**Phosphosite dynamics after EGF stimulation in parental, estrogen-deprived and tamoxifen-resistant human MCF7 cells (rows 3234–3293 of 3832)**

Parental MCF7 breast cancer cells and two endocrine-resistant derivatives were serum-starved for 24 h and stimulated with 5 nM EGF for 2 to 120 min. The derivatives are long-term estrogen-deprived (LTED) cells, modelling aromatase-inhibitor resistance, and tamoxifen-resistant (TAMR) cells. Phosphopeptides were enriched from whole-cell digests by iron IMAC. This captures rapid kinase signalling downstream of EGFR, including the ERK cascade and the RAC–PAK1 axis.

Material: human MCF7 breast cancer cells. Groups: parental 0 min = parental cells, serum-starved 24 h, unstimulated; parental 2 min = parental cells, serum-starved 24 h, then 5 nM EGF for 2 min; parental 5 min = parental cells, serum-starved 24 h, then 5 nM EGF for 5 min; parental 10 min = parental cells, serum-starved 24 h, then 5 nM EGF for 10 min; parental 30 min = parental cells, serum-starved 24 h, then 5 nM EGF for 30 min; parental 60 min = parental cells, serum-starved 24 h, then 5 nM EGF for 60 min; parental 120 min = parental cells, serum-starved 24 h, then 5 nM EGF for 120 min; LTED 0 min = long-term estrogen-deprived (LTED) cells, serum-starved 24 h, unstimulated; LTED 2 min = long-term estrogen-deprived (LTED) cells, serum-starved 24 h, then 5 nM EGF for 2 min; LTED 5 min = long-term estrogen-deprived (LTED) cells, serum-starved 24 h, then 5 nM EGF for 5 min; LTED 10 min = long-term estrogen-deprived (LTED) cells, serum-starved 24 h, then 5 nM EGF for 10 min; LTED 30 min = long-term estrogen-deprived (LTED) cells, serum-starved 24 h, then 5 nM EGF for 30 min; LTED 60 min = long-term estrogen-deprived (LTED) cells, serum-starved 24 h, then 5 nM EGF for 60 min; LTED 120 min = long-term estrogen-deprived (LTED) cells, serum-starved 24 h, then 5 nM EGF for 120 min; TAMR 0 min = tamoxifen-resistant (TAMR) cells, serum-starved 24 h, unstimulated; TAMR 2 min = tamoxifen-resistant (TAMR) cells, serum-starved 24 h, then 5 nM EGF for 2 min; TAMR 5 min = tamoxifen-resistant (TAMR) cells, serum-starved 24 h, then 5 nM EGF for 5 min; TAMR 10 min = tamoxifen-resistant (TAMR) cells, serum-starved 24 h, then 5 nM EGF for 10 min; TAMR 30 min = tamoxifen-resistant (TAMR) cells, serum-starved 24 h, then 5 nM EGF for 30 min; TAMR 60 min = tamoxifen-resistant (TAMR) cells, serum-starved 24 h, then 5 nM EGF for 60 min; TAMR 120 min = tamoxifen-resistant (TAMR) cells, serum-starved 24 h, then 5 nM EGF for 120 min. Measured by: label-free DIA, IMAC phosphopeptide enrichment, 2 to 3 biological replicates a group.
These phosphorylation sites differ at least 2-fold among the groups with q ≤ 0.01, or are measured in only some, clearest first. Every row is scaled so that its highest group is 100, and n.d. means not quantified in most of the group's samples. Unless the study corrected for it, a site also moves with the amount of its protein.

| gene | site | protein id | name | parental 0 min | parental 2 min | parental 5 min | parental 10 min | parental 30 min | parental 60 min | parental 120 min | LTED 0 min | LTED 2 min | LTED 5 min | LTED 10 min | LTED 30 min | LTED 60 min | LTED 120 min | TAMR 0 min | TAMR 2 min | TAMR 5 min | TAMR 10 min | TAMR 30 min | TAMR 60 min | TAMR 120 min |
| --- | --- | --- | --- | --- | --- | --- | --- | --- | --- | --- | --- | --- | --- | --- | --- | --- | --- | --- | --- | --- | --- | --- | --- | --- |
| ERBIN | S715 | Q96RT1 | Erbin | 68 | 75 | 61 | 64 | 69 | 70 | 74 | n.d. | 95 | 93 | 88 | 100 | 96 | 99 | n.d. | n.d. | 31 | n.d. | n.d. | n.d. | n.d. |
| HERC1 | S1328 | Q15751 | Probable E3 ubiquitin-protein ligase HERC1 | 27 | 42 | 44 | 71 | 87 | 60 | 41 | 40 | 49 | 48 | 93 | 95 | 100 | 74 | 33 | 61 | 68 | 66 | 100 | 84 | 58 |
| SPAG9 | S311 | O60271 | C-Jun-amino-terminal kinase-interacting protein 4 | 42 | 43 | 35 | 46 | 28 | 37 | 38 | 92 | 100 | 68 | 81 | 88 | 62 | 71 | 34 | 30 | 34 | 30 | 36 | 24 | 19 |
| TMEM131 | S1375 | Q92545 | Transmembrane protein 131 | 93 | 91 | 90 | 89 | 96 | 96 | 100 | 71 | 71 | 66 | 68 | 70 | 70 | 83 | 55 | 43 | 48 | 50 | 57 | 51 | 53 |
| RNF214 | S511 | Q8ND24 | RING finger protein 214 | 64 | 94 | 62 | 66 | 61 | 64 | 89 | 100 | 99 | 94 | 59 | 71 | 87 | 71 | 19 | 23 | n.d. | 28 | n.d. | 20 | 56 |
| DHX16 | S103 | O60231 | Pre-mRNA-splicing factor ATP-dependent RNA helicase DHX16 | 84 | 82 | 63 | 63 | 72 | 84 | 74 | 56 | 29 | 44 | 48 | 45 | 40 | 46 | 84 | 51 | 54 | 96 | 89 | 100 | 94 |
| OTUB1 | S16 | Q96FW1 | Ubiquitin thioesterase OTUB1 | 51 | n.d. | 54 | n.d. | 53 | n.d. | 47 | n.d. | 30 | n.d. | n.d. | 32 | n.d. | n.d. | 74 | 85 | 67 | 87 | 82 | 96 | 100 |
| PEAK1 | S1250 | Q9H792 | Inactive tyrosine-protein kinase PEAK1 | 87 | n.d. | 82 | 68 | 96 | 100 | 73 | 38 | n.d. | 28 | n.d. | 23 | n.d. | n.d. | n.d. | 39 | 26 | 30 | 62 | 79 | 45 |
| DDX46 | S804 | Q7L014 | Probable ATP-dependent RNA helicase DDX46 | 39 | 54 | 31 | 50 | 35 | 37 | 76 | 32 | 26 | 23 | 20 | 30 | 18 | 29 | 100 | 55 | 73 | 81 | 46 | 75 | 81 |
| PLEKHG3 | S741 | A1L390 | Pleckstrin homology domain-containing family G member 3 | 26 | 31 | 39 | 30 | 29 | 37 | 20 | 65 | 66 | 83 | 71 | 69 | 63 | 57 | 59 | 100 | 97 | 65 | 47 | 61 | 60 |
| BPTF | S1300 | Q12830 | Nucleosome-remodeling factor subunit BPTF | 85 | 93 | 85 | 89 | 100 | 88 | 85 | 42 | 37 | 49 | 48 | 58 | 50 | 47 | 78 | 89 | 91 | 78 | 92 | 89 | 75 |
| HSP90AB1 | S452 | P08238 | Heat shock protein HSP 90-beta | 77 | 85 | 74 | 75 | 70 | 83 | 100 | 44 | 33 | 42 | 41 | 49 | 51 | 63 | n.d. | n.d. | n.d. | n.d. | n.d. | n.d. | 21 |
| EHMT1 | S381 | Q9H9B1 | Histone-lysine N-methyltransferase EHMT1 | n.d. | n.d. | n.d. | n.d. | n.d. | n.d. | n.d. | n.d. | 22 | 26 | 53 | 92 | 79 | 51 | n.d. | 48 | 58 | 49 | 100 | 59 | 36 |
| ALKBH8 | S563 | Q96BT7 | tRNA (carboxymethyluridine(34)-5-O)-methyltransferase ALKBH8 | 31 | 35 | 48 | 73 | 45 | 41 | 40 | 44 | 47 | 76 | 100 | 80 | 58 | 51 | 45 | 68 | 84 | 90 | 71 | 68 | 55 |
| CDK2 | Y15 | P24941 | Cyclin-dependent kinase 2 | 55 | 61 | 58 | 56 | 58 | 53 | 68 | 84 | 89 | 83 | 80 | 85 | 81 | 100 | 46 | 41 | 39 | 43 | 46 | 48 | 43 |
| CSPP1 | S966 | Q1MSJ5 | Centrosome and spindle pole-associated protein 1 | 72 | 75 | 73 | 57 | 76 | 82 | 79 | 95 | 100 | 89 | 78 | 92 | 97 | 98 | 45 | 38 | 40 | 30 | 32 | 52 | 53 |
| PTPN2 | S298 | P17706 | Tyrosine-protein phosphatase non-receptor type 2 | 35 | 37 | 21 | 90 | 62 | 54 | 42 | 47 | 44 | 60 | 69 | 78 | 77 | 68 | 45 | 60 | 63 | 74 | 93 | 100 | 69 |
| RAD50 | S635 | Q92878 | DNA repair protein RAD50 | 41 | 44 | 35 | 34 | 43 | 31 | 51 | 42 | 28 | 46 | 24 | 44 | 33 | 26 | 66 | 84 | 58 | 100 | 58 | 87 | 91 |
| FKBP3 | S34 | Q00688 | Peptidyl-prolyl cis-trans isomerase FKBP3 | n.d. | n.d. | n.d. | 27 | 31 | n.d. | 39 | 95 | 92 | 73 | 100 | 81 | 84 | 85 | n.d. | n.d. | n.d. | n.d. | n.d. | n.d. | n.d. |
| RGPD8 | S21 | O14715 | RANBP2-like and GRIP domain-containing protein 8 | 57 | 61 | 49 | 45 | 45 | 53 | 53 | 98 | 100 | 82 | 71 | 91 | 93 | 91 | 32 | 31 | 43 | 30 | 30 | 31 | 31 |
| SLC9A1 | S599 | P19634 | Sodium/hydrogen exchanger 1 | 47 | 33 | 34 | 39 | 44 | 47 | 44 | 67 | 85 | 54 | 65 | 54 | 68 | 61 | 99 | 47 | 25 | 73 | 72 | 94 | 100 |
| ARFGEF3 | S2097 | Q5TH69 | Brefeldin A-inhibited guanine nucleotide-exchange protein 3 | n.d. | n.d. | n.d. | n.d. | n.d. | n.d. | n.d. | 29 | 44 | 100 | 75 | 64 | 62 | 44 | n.d. | 31 | 50 | 30 | 26 | n.d. | n.d. |
| INO80C | S26 | Q6PI98 | INO80 complex subunit C | 89 | 82 | 93 | 100 | 96 | 95 | 96 | 25 | 25 | 55 | 22 | 22 | 18 | 22 | 42 | 36 | 35 | 36 | 34 | 33 | 32 |
| DNAJB6 | S277 | O75190 | DnaJ homolog subfamily B member 6 | 73 | 100 | 93 | 88 | 92 | 75 | 77 | 40 | 41 | 42 | 43 | 39 | 36 | 40 | 66 | 81 | 77 | 67 | 71 | 66 | 60 |
| TAOK3 | S442 | Q9H2K8 | Serine/threonine-protein kinase TAO3 | n.d. | n.d. | n.d. | n.d. | n.d. | n.d. | n.d. | 89 | 80 | 98 | 85 | 79 | 100 | 92 | n.d. | 25 | n.d. | n.d. | 37 | 32 | 34 |
| THOC3 | S308 | Q96J01 | THO complex subunit 3 | n.d. | n.d. | 70 | 69 | 34 | 29 | 27 | n.d. | 34 | 73 | 100 | 94 | 76 | 49 | n.d. | 58 | 78 | 75 | 66 | 56 | 49 |
| KMT2A | S516 | Q03164 | Histone-lysine N-methyltransferase 2A | 100 | n.d. | 21 | n.d. | 25 | n.d. | n.d. | n.d. | 20 | n.d. | n.d. | n.d. | 75 | n.d. | n.d. | 35 | 30 | 28 | n.d. | n.d. | n.d. |
| FRMD4A | S690 | Q9P2Q2 | FERM domain-containing protein 4A | 100 | 97 | 92 | 55 | 68 | 92 | 79 | 70 | n.d. | 41 | n.d. | 19 | 31 | n.d. | 51 | 66 | 45 | n.d. | n.d. | n.d. | n.d. |
| SLF2 | S340 | Q8IX21 | SMC5-SMC6 complex localization factor protein 2 | n.d. | n.d. | n.d. | 48 | 30 | n.d. | n.d. | n.d. | n.d. | 62 | 88 | 100 | 68 | n.d. | n.d. | n.d. | 48 | 40 | 50 | 44 | n.d. |
| PHLPP2 | S1210 | Q6ZVD8 | PH domain leucine-rich repeat-containing protein phosphatase 2 | 66 | 59 | 50 | 65 | 67 | 73 | 55 | 36 | 33 | 34 | 32 | 37 | 46 | 26 | 59 | 100 | 64 | 58 | 60 | 55 | 56 |
| GNL1 | S51 | P36915 | Guanine nucleotide-binding protein-like 1 | 100 | 90 | 91 | 96 | 100 | 96 | 93 | 57 | 47 | 51 | 39 | 47 | 31 | 31 | 85 | 85 | 52 | 90 | 99 | 76 | 98 |
| PRKCH | T656 | P24723 | Protein kinase C eta type | 23 | n.d. | n.d. | 29 | n.d. | 27 | 19 | 86 | 96 | 93 | 55 | 100 | 87 | 94 | 22 | 71 | 39 | n.d. | 44 | n.d. | 49 |
| CAMSAP2 | S599 | Q08AD1 | Calmodulin-regulated spectrin-associated protein 2 | 100 | 91 | 79 | 77 | 77 | 77 | 75 | 83 | 69 | 77 | 75 | 74 | 81 | 78 | 36 | 27 | 41 | 27 | 34 | 30 | 33 |
| SNRNP70 | Y126 | P08621 | U1 small nuclear ribonucleoprotein 70 kDa | 57 | 55 | 49 | 50 | 54 | 50 | 56 | 46 | 43 | 40 | 41 | 42 | 46 | 47 | 100 | 76 | 76 | 74 | 85 | 95 | 95 |
| MKNK2 | S220 | Q9HBH9 | MAP kinase-interacting serine/threonine-protein kinase 2 | 26 | n.d. | 53 | 66 | 48 | 35 | 40 | 31 | n.d. | 56 | 74 | 99 | 100 | 40 | n.d. | 33 | 43 | 32 | n.d. | n.d. | n.d. |
| TMCC3 | S216 | Q9ULS5 | Transmembrane and coiled-coil domain protein 3 | 49 | 34 | 44 | 37 | 32 | 45 | 48 | 23 | n.d. | 30 | 28 | 33 | n.d. | n.d. | 100 | 65 | 67 | 70 | 73 | 89 | 91 |
| IQGAP3 | S539 | Q86VI3 | Ras GTPase-activating-like protein IQGAP3 | 35 | 51 | 53 | 36 | 33 | 32 | 26 | 86 | 77 | 75 | 60 | 100 | 85 | 58 | 20 | 32 | 30 | 28 | 32 | 26 | 33 |
| SGO1 | S256 | Q5FBB7 | Shugoshin 1 | 46 | 43 | 41 | 42 | 39 | 45 | 50 | 95 | 88 | 85 | 87 | 95 | 100 | 95 | 63 | 62 | 54 | 57 | 49 | 52 | 54 |
| KDM5C | S301 | P41229 | Lysine-specific demethylase 5C | 88 | 100 | 90 | 86 | 100 | 91 | 87 | 64 | 63 | 64 | 69 | 55 | 66 | 66 | 42 | 32 | 52 | 46 | 29 | 43 | 50 |
| TP53BP1 | S809 | Q12888 | TP53-binding protein 1 | 59 | 56 | 55 | 57 | 54 | 56 | 53 | 100 | 100 | 95 | 87 | 94 | 95 | 92 | 37 | 42 | 40 | 34 | 46 | 38 | 40 |
| INTS1 | S104 | Q8N201 | Integrator complex subunit 1 | 100 | 83 | 80 | 83 | 73 | 80 | 65 | 47 | 42 | 49 | 44 | 42 | 37 | 36 | 57 | 59 | 70 | 64 | 56 | 58 | 64 |
| WDHD1 | S383 | O75717 | WD repeat and HMG-box DNA-binding protein 1 | 61 | 56 | 56 | 54 | 40 | 44 | 52 | 82 | 100 | 94 | 84 | 51 | 60 | 88 | 78 | 52 | 38 | 73 | 37 | 42 | 51 |
| ABCF1 | S228 | Q8NE71 | ATP-binding cassette sub-family F member 1 | 51 | 43 | 39 | 40 | 45 | 42 | 46 | 46 | 36 | 44 | 38 | 33 | 32 | 40 | 100 | 72 | 61 | 75 | 65 | 74 | 70 |
| ZFHX3 | S1590 | Q15911 | Zinc finger homeobox protein 3 | 52 | 42 | 40 | 48 | 44 | 45 | 40 | 96 | n.d. | 100 | 99 | 95 | 91 | 100 | 62 | 44 | 49 | n.d. | 46 | 47 | 46 |
| SLC9A1 | S693 | P19634 | Sodium/hydrogen exchanger 1 | 28 | 38 | 33 | 37 | 43 | 41 | 29 | 69 | 76 | 73 | 87 | 79 | 78 | 90 | 100 | 52 | 60 | 62 | 56 | 64 | 60 |
| PALM | S116 and/or S124 | O75781 | Paralemmin-1 | 92 | 86 | 78 | 81 | 88 | 93 | 94 | 99 | 100 | 86 | 82 | 87 | 76 | 95 | 45 | 48 | 29 | 22 | 26 | 24 | 23 |
| DLGAP4 | T915 | Q9Y2H0 | Disks large-associated protein 4 | 84 | 61 | 64 | 64 | 53 | 72 | 67 | 89 | 100 | 64 | 88 | 84 | 81 | 70 | 36 | 24 | 27 | 33 | 29 | 31 | 30 |
| ARHGAP21 | S1099 | Q5T5U3 | Rho GTPase-activating protein 21 | 80 | 59 | 68 | 58 | 68 | 86 | 100 | 31 | n.d. | 34 | 39 | 36 | 44 | 36 | 35 | 44 | 33 | 34 | 59 | 41 | 39 |
| CAMKK2 | S100 | Q96RR4 | Calcium/calmodulin-dependent protein kinase kinase 2 | 100 | 74 | 68 | 69 | 75 | 87 | 94 | 65 | 59 | 51 | 52 | 48 | 43 | 62 | 79 | 76 | 70 | 64 | 54 | 62 | 63 |
| PPM1B | S376 | O75688 | Protein phosphatase 1B | n.d. | n.d. | 40 | n.d. | 47 | 48 | n.d. | 40 | 43 | 38 | n.d. | 35 | n.d. | 28 | 100 | 71 | 61 | 77 | 84 | 85 | 81 |
| KDM3A | S445 | Q9Y4C1 | Lysine-specific demethylase 3A | 94 | 100 | 83 | 93 | 89 | 90 | 79 | 51 | 51 | 52 | 56 | 49 | 42 | n.d. | 93 | 83 | 74 | 84 | 79 | 81 | 60 |
| LUZP1 | S659 | Q86V48 | Leucine zipper protein 1 | 50 | 53 | 51 | 49 | 52 | 51 | 51 | 72 | 69 | 64 | 57 | 66 | 66 | 72 | 88 | 100 | 84 | 80 | 84 | 92 | 93 |
| ITPRID2 | S111 | P28290 | Protein ITPRID2 | n.d. | n.d. | 39 | n.d. | n.d. | n.d. | n.d. | n.d. | n.d. | n.d. | n.d. | n.d. | 100 | n.d. | n.d. | n.d. | n.d. | n.d. | n.d. | n.d. | 30 |
| GBF1 | S663 | Q92538 | Golgi-specific brefeldin A-resistance guanine nucleotide exchange factor 1 | 51 | 93 | 56 | 56 | 82 | 67 | 81 | 38 | 37 | 34 | 58 | 42 | 35 | 39 | 66 | 54 | 70 | 60 | 66 | 100 | 70 |
| PLEKHA5 | S55 | Q9HAU0 | Pleckstrin homology domain-containing family A member 5 | n.d. | n.d. | n.d. | n.d. | n.d. | n.d. | 31 | 90 | n.d. | 93 | 86 | 100 | 94 | 98 | n.d. | 32 | n.d. | n.d. | n.d. | n.d. | n.d. |
| SHROOM2 | S779 | Q13796 | Protein Shroom2 | 39 | 45 | n.d. | n.d. | 50 | n.d. | 63 | 87 | 100 | 89 | 84 | n.d. | 87 | 81 | n.d. | n.d. | n.d. | 30 | n.d. | n.d. | 27 |
| PACSIN3 | S303 | Q9UKS6 | Protein kinase C and casein kinase substrate in neurons protein 3 | 45 | 50 | 54 | 47 | 50 | 49 | 41 | 56 | 49 | 49 | 49 | 45 | 48 | 52 | 92 | 93 | 100 | 93 | 94 | 86 | 92 |
| ZMYND8 | S668 | Q9ULU4 | MYND-type zinc finger-containing chromatin reader ZMYND8 | 47 | 42 | 41 | 43 | 30 | 50 | 48 | n.d. | n.d. | n.d. | n.d. | 30 | 36 | 37 | 79 | 80 | 93 | 93 | 77 | 100 | 78 |
| HIVEP1 | S1749 | P15822 | Zinc finger protein 40 | 86 | 100 | 75 | 72 | 99 | 84 | 75 | 29 | n.d. | n.d. | 22 | n.d. | 26 | n.d. | n.d. | 58 | 59 | n.d. | n.d. | n.d. | n.d. |
| PRR14L | S1641 | Q5THK1 | Protein PRR14L | n.d. | n.d. | 45 | 58 | n.d. | n.d. | n.d. | n.d. | n.d. | 93 | 100 | 35 | n.d. | n.d. | n.d. | 74 | 97 | 57 | n.d. | n.d. | n.d. |